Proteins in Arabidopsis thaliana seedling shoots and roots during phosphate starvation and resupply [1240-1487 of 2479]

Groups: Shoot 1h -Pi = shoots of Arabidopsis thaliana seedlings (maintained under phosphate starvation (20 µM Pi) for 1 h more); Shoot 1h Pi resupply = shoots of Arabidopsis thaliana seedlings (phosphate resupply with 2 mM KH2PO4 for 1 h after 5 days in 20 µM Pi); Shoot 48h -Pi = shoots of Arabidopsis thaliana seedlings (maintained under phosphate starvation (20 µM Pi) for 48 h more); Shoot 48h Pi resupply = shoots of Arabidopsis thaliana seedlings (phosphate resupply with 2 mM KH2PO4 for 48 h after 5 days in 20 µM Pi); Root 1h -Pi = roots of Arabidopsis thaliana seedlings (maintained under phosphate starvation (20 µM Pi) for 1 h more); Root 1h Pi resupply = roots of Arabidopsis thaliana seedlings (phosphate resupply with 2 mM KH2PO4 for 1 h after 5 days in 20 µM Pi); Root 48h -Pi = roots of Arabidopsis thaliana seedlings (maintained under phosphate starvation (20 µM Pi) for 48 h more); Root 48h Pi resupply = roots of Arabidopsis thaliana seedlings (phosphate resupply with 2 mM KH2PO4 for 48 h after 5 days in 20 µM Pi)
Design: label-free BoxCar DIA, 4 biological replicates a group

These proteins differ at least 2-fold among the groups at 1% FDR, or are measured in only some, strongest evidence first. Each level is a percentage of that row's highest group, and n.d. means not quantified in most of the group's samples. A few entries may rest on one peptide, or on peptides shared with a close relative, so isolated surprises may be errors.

Symbol	Protein id	Protein name	Shoot 1h -Pi	Shoot 1h Pi resupply	Shoot 48h -Pi	Shoot 48h Pi resupply	Root 1h -Pi	Root 1h Pi resupply	Root 48h -Pi	Root 48h Pi resupply
At5g02740	AT5G02740	Uncharacterized protein At5g02740	41	38	39	33	87	94	100	88
At3g53980	AT3G53980	(thale cress) hypothetical protein	77	100	53	82	23	17	27	41
GGH1	Q9SYL6	Gamma-glutamyl hydrolase 1	32	37	35	31	100	72	63	78
PRA1F3	Q9LIC6	PRA1 family protein F3	35	35	49	17	93	99	100	90
At4g17260	AT4G17260	L-lactate dehydrogenase	53	38	52	33	92	100	68	89
BGLU23	Q9SR37	Beta-glucosidase 23	72	61	54	33	89	78	98	100
At2g19870	AT2G19870	rRNA methyltransferase 1, mitochondrial	14	42	27	100	n.d.	n.d.	12	5
AT1G03220.1	AT1G03220.1		41	33	36	30	78	71	82	100
PORC	O48741	Protochlorophyllide reductase C, chloroplastic	81	100	92	93	14	30	32	19
RPS11A	P16181	Small ribosomal subunit protein uS17z	43	39	47	70	100	95	87	92
RPL13AA	Q9SFU1	Large ribosomal subunit protein uL13z	50	52	33	100	71	68	66	82
At3g51330	AT3G51330	Eukaryotic aspartyl protease family protein	22	16	8	14	100	69	75	89
CHR24	Q8W103	Protein CHROMATIN REMODELING 24	100	91	79	79	19	36	28	34
rpoC1	P56763	DNA-directed RNA polymerase subunit beta'	35	76	76	100	18	21	n.d.	n.d.
UGT74F2	O22822	UDP-glycosyltransferase 74F2	76	90	67	100	30	33	39	43
CAR3	Q9C6B7	Protein C2-DOMAIN ABA-RELATED 3	n.d.	n.d.	n.d.	n.d.	85	100	59	42
WHY3	Q66GR6	Single-stranded DNA-binding protein WHY3, chloroplastic	100	77	41	89	22	32	30	33
At3g23450	AT3G23450	Uncharacterized protein At3g23450	45	100	55	55	12	6	14	12
MVD1	O23722	Diphosphomevalonate decarboxylase MVD1, peroxisomal	47	36	39	36	77	79	88	100
At5g03610	Q9LZS7	GDSL esterase/lipase At5g03610	65	93	100	62	31	28	24	28
CYP705A12	Q9FH67	Cytochrome P450 705A12	32	28	26	21	88	83	50	100
MDAR1	Q9LFA3	Monodehydroascorbate reductase 1, peroxisomal	94	100	95	99	47	44	51	49
RPL13AD	Q9FKC0	Large ribosomal subunit protein uL13w	50	51	34	58	100	87	77	80
PUB4	O22193	U-box domain-containing protein 4	28	28	41	23	100	85	78	66
RNS3	P42815	Ribonuclease 3	58	60	100	12	26	19	24	22
MCM4	Q0WVF5	DNA replication licensing factor MCM4	24	19	19	46	95	88	100	74
GH3.17	Q9FZ87	Indole-3-acetic acid-amido synthetase GH3.17	50	42	45	29	67	59	80	100
At4g26220	Q9C5D7	Probable caffeoyl-CoA O-methyltransferase At4g26220	22	32	21	25	85	100	79	77
PER39	Q9SUT2	Peroxidase 39	39	39	30	27	84	75	61	100
PLDALPHA1	Q38882	Phospholipase D alpha 1	53	49	55	41	100	96	95	88
HMA4	O64474	Putative cadmium/zinc-transporting ATPase HMA4	n.d.	65	24	13	84	100	84	77
PXG4	Q9CAB7	Probable peroxygenase 4	38	43	39	40	100	93	89	98
RPL23AA/RPL23AB	Q8LD46	Large ribosomal subunit protein uL23z	42	41	30	63	72	87	78	100
EGY1	Q949Y5	Probable zinc metalloprotease EGY1, chloroplastic	85	100	99	78	14	20	11	13
CASP1	Q9SIH4	Casparian strip membrane protein 1	16	15	23	19	65	88	100	72
NRS/ER	Q9LQ04	Bifunctional dTDP-4-dehydrorhamnose 3,5-epimerase/dTDP-4-dehydrorhamnose reductase	51	56	39	47	87	94	92	100
HO1	O48782	Heme oxygenase 1, chloroplastic	100	90	83	79	23	28	27	33
FTRA1	Q9FHL4	Ferredoxin-thioredoxin reductase subunit A1, chloroplastic	100	60	64	69	17	18	23	22
PBP2	O04313	PYK10-binding protein 2	56	42	32	25	84	86	93	100
RPL8A	P46286	Large ribosomal subunit protein uL2z	47	46	35	63	100	92	80	75
RPS4B	P49204	Small ribosomal subunit protein eS4y	50	46	41	90	89	94	82	100
AHL21	O82166	AT-hook motif nuclear-localized protein 21	30	17	13	12	74	100	53	59
PRORP1	Q66GI4	Proteinaceous RNase P 1, chloroplastic/mitochondrial	47	61	97	100	n.d.	n.d.	12	n.d.
TPS25	Q9LIA1	Terpenoid synthase 25	43	36	34	31	91	91	100	76
AT1G74910.1	AT1G74910.1		87	95	100	90	41	44	55	48
PAP29	Q9FMK9	Probable inactive purple acid phosphatase 29	98	100	96	43	28	32	20	27
At3g09570	AT3G09570	Lung seven transmembrane receptor family protein	21	14	28	n.d.	91	54	100	58
At4g10480	Q9SZY1	Nascent polypeptide-associated complex subunit alpha-like protein 4	38	38	32	85	83	83	99	100
GXM2	Q9T0F7	Glucuronoxylan 4-O-methyltransferase 2	n.d.	n.d.	17	n.d.	100	86	81	97
GLB1	Q9ZST4	Nitrogen regulatory protein P-II homolog	100	95	84	84	46	56	40	42
RPL5A	Q8LBI1	Large ribosomal subunit protein uL18z	53	51	47	96	94	96	89	100
GSTU22	Q8GYM1	Glutathione S-transferase U22	n.d.	n.d.	19	n.d.	39	40	100	85
TYRAAT2	Q9LMR3	Arogenate dehydrogenase 2, chloroplastic	45	100	37	59	8	9	12	9
ILL4	O04373	IAA-amino acid hydrolase ILR1-like 4	99	78	100	78	37	38	39	43
At5g23920	AT5G23920	DUF7733 domain-containing protein	61	66	68	100	34	31	16	35
PDIL1-2	Q9SRG3	Protein disulfide isomerase-like 1-2	98	100	100	76	51	48	47	48
ATTI2	O22866	Defensin-like protein 193	100	93	97	65	39	31	27	35
At5g44730	AT5G44730	(thale cress) hypothetical protein	93	100	80	76	36	58	43	47
At4g01130	Q9M153	GDSL esterase/lipase At4g01130	93	100	80	95	n.d.	n.d.	33	18
SPPA	Q9C9C0	Serine protease SPPA, chloroplastic	81	92	100	76	46	41	45	41
At4g38220	AT4G38220	N-acyl-aliphatic-L-amino acid amidohydrolase	45	38	37	34	87	100	81	83
SRK2I	Q39193	Serine/threonine-protein kinase SRK2I	53	100	90	19	23	41	73	19
NPC4	Q9SRQ7	Non-specific phospholipase C4	93	82	100	36	58	54	86	31
RPL10AA	Q8VZB9	Large ribosomal subunit protein uL1z	50	53	40	67	92	100	86	97
DHS1	P29976	Phospho-2-dehydro-3-deoxyheptonate aldolase 1, chloroplastic	51	51	41	71	100	95	91	98
AMY1	Q8VZ56	Alpha-amylase 1	85	77	100	81	n.d.	6	24	47
At5g42720	AT5G42720	Beta-1,3-glucanase-like protein	100	62	77	51	27	38	27	15
TUBG1/TUBG2	P38557	Tubulin gamma-1 chain	83	100	55	94	27	19	14	10
At3g55430	AT3G55430	glucan endo-1,3-beta-D-glucosidase	83	85	99	100	53	45	43	36
KIN14B	Q9FKP4	Kinesin-like protein KIN-14B	83	98	100	61	29	22	25	29
TATC	Q9SJV5	Sec-independent protein translocase protein TATC, chloroplastic	76	100	43	65	n.d.	n.d.	11	n.d.
LTO1	Q8L540	Thiol-disulfide oxidoreductase LTO1	73	100	62	72	16	15	n.d.	n.d.
At4g26910	Q8H107	Dihydrolipoyllysine-residue succinyltransferase component of 2-oxoglutarate dehydrogenase complex 2, mitochondrial	83	87	86	100	43	44	54	49
ALT3	Q8W583	Acyl-acyl carrier protein thioesterase ATL3, chloroplastic	61	61	100	47	31	15	45	8
At3g21300	AT3G21300	Uncharacterized protein At3g21300	28	79	90	100	24	15	18	13
RABA2D	Q9FIF9	Ras-related protein RABA2d	28	46	23	31	77	71	89	100
DJ1A	Q9FPF0	Protein DJ-1 homolog A	49	43	45	42	69	65	100	74
PIP1-3	Q08733	Aquaporin PIP1-3	52	57	46	41	85	91	100	95
KIN13A	Q940B8	Kinesin-like protein KIN-13A	27	27	31	29	82	100	59	92
At3g08910	AT3G08910	J domain-containing protein	n.d.	n.d.	n.d.	n.d.	71	89	100	24
At3g62360	AT3G62360	Uncharacterized protein At3g62360	45	49	46	58	98	87	100	91
COG8	Q84K25	Conserved oligomeric Golgi complex subunit 8	26	25	28	40	89	86	100	94
At1g10850	AT1G10850	Receptor-kinase isolog	92	100	70	59	19	37	21	11
NAGS1	Q84JF4	Probable amino-acid acetyltransferase NAGS1, chloroplastic	94	99	76	100	24	22	15	15
RPS9B	Q9LXG1	Small ribosomal subunit protein uS4z	50	54	47	85	98	100	77	92
PTC52	Q8W496	Protochlorophyllide-dependent translocon component 52, chloroplastic	95	100	96	86	33	29	33	30
SR45	Q9SEE9	Serine/arginine-rich splicing factor SR45	33	42	45	20	100	68	84	53
At4g15545	Q93W28	Uncharacterized protein At4g15545	100	49	80	79	16	15	24	21
IQD2	Q93ZH7	Protein IQ-DOMAIN 2	61	72	45	100	37	36	32	37
AOC4	Q93ZC5	Allene oxide cyclase 4, chloroplastic	59	55	49	41	100	91	83	88
IMK2	Q9SCT4	Probably inactive leucine-rich repeat receptor-like protein kinase IMK2	28	22	36	20	100	84	64	69
At1g20410	AT1G20410	tRNA pseudouridine(55) synthase	34	33	28	29	100	98	80	80
HHP4/HHP5	Q9SZG0	Heptahelical transmembrane protein 4	76	55	100	21	48	41	53	23
OFUT15	F4HYR4	O-fucosyltransferase 15	40	21	38	45	98	90	100	88
TPC1	Q94KI8	Two pore calcium channel protein 1	51	40	50	37	95	90	100	89
RIBA2	Q6NLQ7	Monofunctional riboflavin biosynthesis protein RIBA 2, chloroplastic	83	92	70	100	39	37	40	37
At1g70730	Q9SGC1	Probable phosphoglucomutase, cytoplasmic 2	81	87	91	100	52	44	56	54
AOC3	Q9LS01	Allene oxide cyclase 3, chloroplastic	52	33	54	44	100	82	78	73
RPS24B	Q8LC83	Small ribosomal subunit protein eS24y	47	52	43	100	88	100	82	97
UGT76E12	Q94AB5	Flavonol 3-O-glucosyltransferase UGT76E12	25	100	88	56	n.d.	n.d.	6	n.d.
LIP2	Q9SXP7	Octanoyltransferase LIP2, mitochondrial	76	73	100	79	30	25	36	32
RPL31A/RPL31B	Q9SLL7	Large ribosomal subunit protein eL31z	27	20	24	9	72	100	89	49
PHF1	Q8GYE0	SEC12-like protein 1	62	69	71	29	90	89	100	44
At5g59730	AT5G59730	Exocyst subunit Exo70 family protein	49	55	44	100	31	25	32	24
At5g24165	AT5G24165	(thale cress) hypothetical protein	93	100	87	75	18	13	30	23
AT5G47950.1	AT5G47950.1		41	37	22	25	100	59	79	100
AAP1	Q42400	Amino acid permease 1	71	57	54	100	33	28	26	18
FUT6	Q9XI80	Fucosyltransferase 6	28	39	28	17	99	100	74	86
SAM1	P23686	S-adenosylmethionine synthase 1	43	45	43	60	100	88	95	88
GRF2	Q01525	14-3-3-like protein GF14 omega	39	38	36	32	87	92	80	100
MSSP1	Q96290	Monosaccharide-sensing protein 1	33	31	31	28	73	66	100	85
At5g13980	Q8LPJ3	Probable alpha-mannosidase At5g13980	54	58	55	40	98	89	100	88
RPL10AC	P59231	Large ribosomal subunit protein uL1x	25	21	28	40	93	90	85	100
At2g21530	AT2G21530	At2g21530	16	31	29	100	n.d.	n.d.	n.d.	n.d.
At5g12110	Q84WM9	Elongation factor 1-beta 1	84	81	88	100	37	43	40	47
At1g29850	AT1G29850	Uncharacterized protein	82	62	100	63	20	15	40	48
RPS3A	Q9SIP7	Small ribosomal subunit protein uS3z	53	56	46	90	96	99	89	100
THIC	O82392	Phosphomethylpyrimidine synthase, chloroplastic	89	85	77	100	27	14	29	17
GC6	B0F9L4	Golgin candidate 6	34	34	48	35	83	84	100	76
AT3G07720.1	AT3G07720.1		90	100	96	61	46	38	44	41
SUS1	P49040	Sucrose synthase 1	39	33	32	31	91	100	83	92
At3g54130	Q9M391	Ataxin-3 homolog	25	21	33	48	100	65	87	97
TRX3	Q42403	Thioredoxin H3	42	48	37	35	88	95	78	100
AT3G15690.2	AT3G15690.2		69	93	79	100	26	41	25	27
At4g00090	AT4G00090	AT4g00090/F6N15_8	54	41	47	46	83	100	91	90
VPS2.1	Q9SKI2	Vacuolar protein sorting-associated protein 2 homolog 1	100	64	100	55	24	30	43	31
TED7	Q9FI79	Protein TRACHEARY ELEMENT DIFFERENTIATION-RELATED 7	82	40	100	n.d.	29	22	25	21
UGT85A1	Q9SK82	UDP-glycosyltransferase 85A1	100	69	54	67	16	26	10	28
AT2G23630.1	AT2G23630.1		25	24	23	14	75	100	56	59
EIF(ISO)4G2	O82233	Eukaryotic translation initiation factor isoform 4G-2	58	46	47	100	22	24	26	23
TGD3	Q9AT00	Protein TRIGALACTOSYLDIACYLGLYCEROL 3, chloroplastic	35	93	67	100	13	n.d.	n.d.	n.d.
At2g19880	AT2G19880	ceramide glucosyltransferase	47	38	32	14	89	79	100	46
ndhA	Q37165	NAD(P)H-quinone oxidoreductase subunit 1, chloroplastic	46	100	86	41	26	5	6	n.d.
RPS12C	Q9SKZ3	Small ribosomal subunit protein eS12y	31	36	38	60	63	75	58	100
SMD3A	Q9S7E6	Small nuclear ribonucleoprotein SmD3a	33	25	27	35	100	94	74	67
At3g32040	Q9LHR4	Geranylgeranyl pyrophosphate synthase 12, chloroplastic	12	n.d.	n.d.	n.d.	62	56	100	35
At1g06960/U2B''	Q8H1S6	U2 small nuclear ribonucleoprotein B'' 2	n.d.	n.d.	15	9	100	79	80	52
CBSX2	Q9C5D0	CBS domain-containing protein CBSX2, chloroplastic	38	76	100	82	n.d.	n.d.	n.d.	8
RPS16-2	Q9LTS6	Small ribosomal subunit protein bS16m/bS16c	45	42	27	41	78	91	100	98
BCA3	Q9ZUC2	Beta carbonic anhydrase 3	26	29	20	21	100	83	61	96
At1g58280	F4IBB2	Phosphoglycerate mutase-like protein 2	100	93	36	43	21	9	21	8
UGD4	Q9FM01	UDP-glucose 6-dehydrogenase 4	52	47	48	40	89	89	100	88
At2g23820	AT2G23820	5'-deoxynucleotidase	55	100	51	73	21	23	23	21
AGP30	P93013	Non-classical arabinogalactan protein 30	22	16	14	n.d.	65	100	82	74
RBOHB	Q9SBI0	Respiratory burst oxidase homolog protein B	n.d.	13	n.d.	n.d.	82	100	37	86
At3g25805	AT3G25805	Transmembrane protein	74	65	56	100	28	15	15	19
GLX2-1	O24495	Hydroxyacylglutathione hydrolase 1, mitochondrial	100	83	70	77	26	15	23	26
At3g03920	Q8VZT0	Putative H/ACA ribonucleoprotein complex subunit 1-like protein 1	39	42	49	81	80	88	100	89
THFS	Q9SPK5	Formate--tetrahydrofolate ligase	80	79	81	100	47	41	44	49
At5g38100	Q9LS10	Probable S-adenosylmethionine-dependent methyltransferase At5g38100	37	31	25	19	100	69	46	83
At4g32130	Q8VY97	ER membrane protein complex subunit 7 homolog	35	31	54	31	98	91	96	100
RPL18AB	P51418	Large ribosomal subunit protein eL20y	47	44	43	69	84	100	76	88
TRXM2	Q9SEU8	Thioredoxin M2, chloroplastic	77	100	89	70	34	34	34	42
At3g04010	AT3G04010	glucan endo-1,3-beta-D-glucosidase	54	42	54	31	97	95	94	100
OSM34	P50700	Osmotin-like protein OSM34	56	40	27	21	94	69	93	100
At3g45310	Q8RWQ9	Thiol protease aleurain-like	57	28	35	23	96	98	91	100
APP2	Q8RY11	Aminopeptidase P2	76	58	100	40	11	14	15	21
At4g02580	O22769	NADH dehydrogenase [ubiquinone] flavoprotein 2, mitochondrial	41	32	59	30	100	84	73	84
RPL9D	Q9SZX9	Large ribosomal subunit protein uL6x	34	35	35	53	87	100	89	96
AATP1	Q39002	ADP,ATP carrier protein 1, chloroplastic	98	77	100	60	44	40	49	38
PP2A5	O04951	Serine/threonine-protein phosphatase PP2A-5 catalytic subunit	48	49	51	26	89	88	89	100
At2g29340	F4IKM1	Tropinone reductase homolog At2g29340	62	100	83	70	15	19	31	31
NTR2	Q39242	Thioredoxin reductase 2	49	52	43	44	100	94	89	91
At3g26380	AT3G26380	Alpha-galactosidase	99	82	100	81	35	29	26	31
GLL23	Q8W4H8	Inactive GDSL esterase/lipase-like protein 23	99	100	90	81	44	38	30	50
At3g13800	AT3G13800	At3g13800	68	49	86	16	100	54	58	85
MTN1	Q9T0I8	5'-methylthioadenosine nucleosidase	42	48	49	32	76	100	87	64
ALB3L3	Q0WUC5	ALBINO3-like protein 3, mitochondrial	34	40	32	27	70	55	100	90
At5g48960	AT5G48960	HAD-superfamily hydrolase, subfamily IG, 5'-nucleotidase	94	92	100	91	45	44	41	41
CLPT2	Q8GW78	ATP-dependent Clp protease ATP-binding subunit CLPT2, chloroplastic	100	94	100	90	46	43	38	46
At3g19000	AT3G19000	2-oxoglutarate (2OG) and Fe(II)-dependent oxygenase superfamily protein	29	21	29	100	45	46	35	39
FQR1	Q9LSQ5	NAD(P)H dehydrogenase (quinone) FQR1	38	43	52	34	98	100	93	95
GLCNAC1PUT2	O64765	UDP-N-acetylglucosamine diphosphorylase 2	87	100	72	98	47	21	34	37
SCPL49	P32826	Serine carboxypeptidase-like 49	55	54	59	42	100	77	96	70
RPL34B	Q9FE65	Large ribosomal subunit protein eL34y	23	39	29	54	100	95	82	82
At3g58600	AT3G58600	Adaptin ear-binding coat-associated protein 1 NECAP-1	52	50	55	32	100	83	84	94
At3g29185	AT3G29185	Uncharacterized protein At3g29185	100	97	95	75	27	17	49	23
DPE2	Q8RXD9	4-alpha-glucanotransferase DPE2	85	100	87	73	44	43	47	42
At1g52740/At2g38810/H2AV	Q9C944	Probable histone H2A variant 3	40	33	36	20	81	100	57	84
At1g28680	AT1G28680	(thale cress) hypothetical protein	50	53	42	39	100	83	79	76
RPL36B	Q9M352	Large ribosomal subunit protein eL36y	16	20	13	46	52	100	70	67
At4g34290	AT4G34290	(thale cress) hypothetical protein	12	28	11	100	n.d.	n.d.	n.d.	n.d.
CYP71A13	O49342	Indoleacetaldoxime dehydratase	100	84	85	70	16	n.d.	16	83
AT3G56430.1	AT3G56430.1		90	34	100	66	24	26	21	17
RPL9B	P49209	Large ribosomal subunit protein uL6z/uL6y	45	51	45	76	98	99	82	100
ABCG7	Q9ZU35	ABC transporter G family member 7	71	62	96	100	34	14	n.d.	11
HXK2	P93834	Hexokinase-2	100	90	87	91	45	45	48	38
ABCG34	Q7PC87	ABC transporter G family member 34	53	44	44	38	100	79	89	81
KTI7	Q9M8Y9	Kunitz trypsin inhibitor 7	11	24	16	14	100	78	79	70
At4g29590	AT4G29590	S-adenosyl-L-methionine-dependent methyltransferases superfamily protein	86	94	100	92	34	35	45	30
At1g56230	AT1G56230	Enolase (DUF1399)	n.d.	n.d.	16	n.d.	89	100	79	70
At3g60340	AT3G60340	Palmitoyl-protein thioesterase 1	41	35	39	27	91	95	100	81
GH3.5/GH3.6	O81829	Indole-3-acetic acid-amido synthetase GH3.5	42	100	69	35	19	29	19	44
At5g20870	AT5G20870	glucan endo-1,3-beta-D-glucosidase	35	29	41	13	86	90	100	62
GGT1	Q8VYW6	Glutathione hydrolase 1	79	99	100	95	39	38	48	41
TPS13	Q9T0K1	(Z)-gamma-bisabolene synthase 2	18	13	19	20	74	100	69	98
UGT79B2	Q9T080	UDP-glycosyltransferase 79B2	89	77	100	80	47	38	55	43
HMGS	P54873	Hydroxymethylglutaryl-CoA synthase	51	57	44	49	100	85	79	96
TOL6	O80910	TOM1-like protein 6	21	35	34	15	100	90	68	47
AT3G24420.1	AT3G24420.1		19	n.d.	24	16	52	66	100	37
At4g31530	AT4G31530	NAD(P)-binding domain-containing protein	88	100	72	90	14	15	20	22
CYP98A3	O22203	Cytochrome P450 98A3	48	44	48	53	100	96	95	84
RAD52-2	Q9FIJ4	DNA repair RAD52-like protein 2, chloroplastic	71	92	100	79	44	46	51	38
CBF5	Q9LD90	H/ACA ribonucleoprotein complex subunit 4	42	29	44	66	76	100	71	77
FKBP42	Q9LDC0	Peptidyl-prolyl cis-trans isomerase FKBP42	29	26	30	47	93	100	95	92
At4g33110	AT4G33110	S-adenosyl-L-methionine-dependent methyltransferases superfamily protein	52	39	41	100	12	11	18	16
At4g16260	Q8VZJ2	Probable glucan endo-1,3-beta-glucosidase At4g16260	47	47	39	26	100	84	79	95
At5g24840	Q8GXB7	tRNA (guanine-N(7)-)-methyltransferase	n.d.	13	27	14	80	100	99	77
CSN7	Q94JU3	COP9 signalosome complex subunit 7	93	55	100	46	19	13	26	20
At5g24760	Q8LEB2	Alcohol dehydrogenase-like 6	50	82	100	61	44	21	20	35
At4g22470	AT4G22470	Extensin-like protein	91	39	24	100	n.d.	n.d.	n.d.	7
F3H	Q9S818	Naringenin,2-oxoglutarate 3-dioxygenase	59	41	59	22	76	100	89	71
RPS20A	P49200	Small ribosomal subunit protein uS10z/uS10x	23	27	34	49	70	86	79	100
PAP25	O23244	Purple acid phosphatase 25	66	85	100	41	8	n.d.	12	n.d.
PILS3	Q9C9K5	Protein PIN-LIKES 3	86	89	100	64	44	9	28	16
PCK2	B5X574	Phosphoenolpyruvate carboxykinase (ATP) 2	46	39	35	63	100	90	85	100
At1g65570	AT1G65570	Pectin lyase-like superfamily protein	35	29	23	39	100	82	77	68
CCD1	O65572	Carotenoid 9,10(9',10')-cleavage dioxygenase 1	69	90	86	100	40	38	46	38
At5g18630	AT5G18630	Alpha/beta-Hydrolases superfamily protein	56	68	97	24	98	97	100	73
FOLD2	Q9LHH7	Bifunctional protein FolD 2	73	85	93	100	47	45	58	58
RPL18C	Q940B0	Large ribosomal subunit protein eL18x	24	33	30	62	100	80	64	89
SAMC1	Q94AG6	S-adenosylmethionine carrier 1, chloroplastic/mitochondrial	100	75	80	59	23	23	31	19
RBL18	Q8RXQ2	Rhomboid-like protein 18	17	n.d.	22	28	100	78	79	78
SPPL3	Q4V3B8	Signal peptide peptidase-like 3	44	38	56	29	94	100	98	81
G6PD3	Q8L743	Glucose-6-phosphate 1-dehydrogenase 3, chloroplastic	74	76	66	47	100	92	96	85
PATL2	Q56ZI2	Patellin-2	58	52	39	45	100	82	83	88
APF2	Q9LNJ3	Aspartyl protease family protein 2	87	100	72	85	54	50	43	40
ALS	P17597	Acetolactate synthase, chloroplastic	72	80	78	100	45	47	46	44
At1g33780	AT1G33780	Electron transporter, putative (DUF179)	86	98	100	44	36	29	36	28
CATHB3	Q94K85	Cathepsin B-like protease 3	51	48	54	40	100	78	96	100
At4g13720	Q8L968	Inosine triphosphate pyrophosphatase	n.d.	n.d.	n.d.	25	91	100	100	72
TPS8	Q0WUI9	Probable alpha,alpha-trehalose-phosphate synthase [UDP-forming] 8	58	65	53	38	84	79	80	100
At5g44550	Q9FI10	CASP-like protein 1B1	38	26	31	n.d.	94	87	100	69
PDH-E1 BETA	Q9C6Z3	Pyruvate dehydrogenase E1 component subunit beta-2, chloroplastic	25	31	29	40	63	89	100	71
At2g20690	AT2G20690	Riboflavin synthase	100	79	77	99	36	40	29	29
ALEU	Q8H166	Thiol protease aleurain	54	55	61	31	97	72	100	75
MYOB1	F4HXQ7	Myosin-binding protein 1	100	25	30	29	14	12	15	11
At1g13930	Q9XI93	Nodulin-related protein 2	50	22	100	21	11	18	17	21
CALS1	Q9AUE0	Callose synthase 1	28	33	35	37	83	79	79	100
At3g26770	AT3G26770	Alcohol dehydrogenase-like protein	72	32	24	16	100	81	79	99
rpl33	P56796	Large ribosomal subunit protein bL33c	15	25	17	100	n.d.	n.d.	n.d.	n.d.
AT4G12290.1	AT4G12290.1		95	88	100	81	62	31	42	33
ADT5	Q9FNJ8	Arogenate dehydratase 5, chloroplastic	44	40	38	31	71	76	100	61
FLA7	Q9SJ81	Fasciclin-like arabinogalactan protein 7	48	49	47	35	100	99	76	74
RSZ21	O81127	Serine/arginine-rich splicing factor RSZ21	100	98	84	50	42	32	46	27
LKHA4	Q9FY49	Leucine aminopeptidase	43	50	59	40	93	90	100	86
At3g02510	AT3G02510	Regulator of chromosome condensation (RCC1) family protein	68	100	91	78	34	37	29	30
NUDT6	Q9SJC4	Nudix hydrolase 6	67	67	100	89	10	12	20	12